== Polar metabolites in cecal contents of high-fat-fed C57BL/6J, 129S1 and 129S6 mice ==

Cecal contents were collected from male mice of three inbred strains after 12 weeks on a 60% fat diet. The cecum is a major site of bacterial fermentation in mice, so its contents reflect both diet and the gut microbiota. C57BL/6J mice are prone to diet-induced obesity and insulin resistance, whereas 129S1 and 129S6 mice resist it, and the two 129 substrains came from different vendors with different microbiota. Samples were homogenized in water and analysed by HILIC chromatography with positive-mode mass spectrometry.

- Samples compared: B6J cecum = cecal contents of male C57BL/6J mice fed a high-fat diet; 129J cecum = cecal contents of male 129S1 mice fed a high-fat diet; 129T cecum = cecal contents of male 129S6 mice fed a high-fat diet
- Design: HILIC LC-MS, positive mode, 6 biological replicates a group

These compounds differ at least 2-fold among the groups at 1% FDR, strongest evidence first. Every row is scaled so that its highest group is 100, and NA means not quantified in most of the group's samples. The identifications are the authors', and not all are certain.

- Glycerophosphocholine | B6J cecum = 100, 129J cecum = 19, 129T cecum = 1
- Anserine | B6J cecum = 100, 129J cecum = 21, 129T cecum = 7
- N-Methylproline | B6J cecum = 6, 129J cecum = 100, 129T cecum = 23
- LPE 16:0 | B6J cecum = 100, 129J cecum = 15, 129T cecum = 34
- Phosphocholine | B6J cecum = 87, 129J cecum = 100, 129T cecum = 8
- Acisoga | B6J cecum = 17, 129J cecum = 100, 129T cecum = 79
- LPE 18:0 | B6J cecum = 100, 129J cecum = 18, 129T cecum = 37
- LPC 20:1 | B6J cecum = 100, 129J cecum = 12, 129T cecum = 39
- LPC 16:0 | B6J cecum = 100, 129J cecum = 18, 129T cecum = 32
- LPC 18:0 | B6J cecum = 100, 129J cecum = 21, 129T cecum = 41
- N-Acetylputrescine | B6J cecum = 33, 129J cecum = 100, 129T cecum = 10
- LPC 16:1 | B6J cecum = 100, 129J cecum = 30, 129T cecum = 17
- CAR DC3:0(2Me) | B6J cecum = 87, 129J cecum = 100, 129T cecum = 13
- LPC 18:2 | B6J cecum = 100, 129J cecum = 65, 129T cecum = 18
- Dimethylarginine | B6J cecum = 100, 129J cecum = 29, 129T cecum = 48
- N-Acetylgalactosamine | B6J cecum = 37, 129J cecum = 19, 129T cecum = 100
- LPE 20:0 | B6J cecum = 100, 129J cecum = 20, 129T cecum = 45
- Kynurenic acid | B6J cecum = 100, 129J cecum = 58, 129T cecum = 17
- PC 30:0 | B6J cecum = 100, 129J cecum = 23, 129T cecum = 46
- SDMA | B6J cecum = 100, 129J cecum = 25, 129T cecum = 30
- LPC 18:3 | B6J cecum = 100, 129J cecum = 24, 129T cecum = 37
- LPC 24:0 | B6J cecum = 100, 129J cecum = 27, 129T cecum = 59
- Sphinganine | B6J cecum = 28, 129J cecum = 31, 129T cecum = 100
- LPC 18:1 | B6J cecum = 100, 129J cecum = 49, 129T cecum = 24
- Cer 18:1;O2/16:0 | B6J cecum = 77, 129J cecum = 29, 129T cecum = 100
- CAR 18:1 | B6J cecum = 100, 129J cecum = 26, 129T cecum = 27
- CAR 16:0 | B6J cecum = 100, 129J cecum = 30, 129T cecum = 34
- 3-Dehydroxycarnitine | B6J cecum = 54, 129J cecum = 27, 129T cecum = 100
- PE 34:2 | B6J cecum = 88, 129J cecum = 38, 129T cecum = 100
- Glutamic acid | B6J cecum = 34, 129J cecum = 53, 129T cecum = 100
- PC 34:3 | B6J cecum = 100, 129J cecum = 32, 129T cecum = 46
- PE 36:4 | B6J cecum = 100, 129J cecum = 41, 129T cecum = 100
- LPC 20:3 | B6J cecum = 100, 129J cecum = 40, 129T cecum = 39
- LPE 18:1 | B6J cecum = 100, 129J cecum = 47, 129T cecum = 39
- Deoxycytidine | B6J cecum = 42, 129J cecum = 41, 129T cecum = 100
- Methionine sulfoxide | B6J cecum = 44, 129J cecum = 95, 129T cecum = 100

Many lysophosphatidylcholines and lysophosphatidylethanolamines, together with glycerophosphocholine, are highest in C57BL/6J cecal contents. These host-type lipids in the lumen may come from bile or from shed mucosa. N-acetylgalactosamine and sphinganine peak in 129S6 contents and N-methylproline in 129S1, which suggests differences between the two 129 substrains that may stem from their separate microbiota.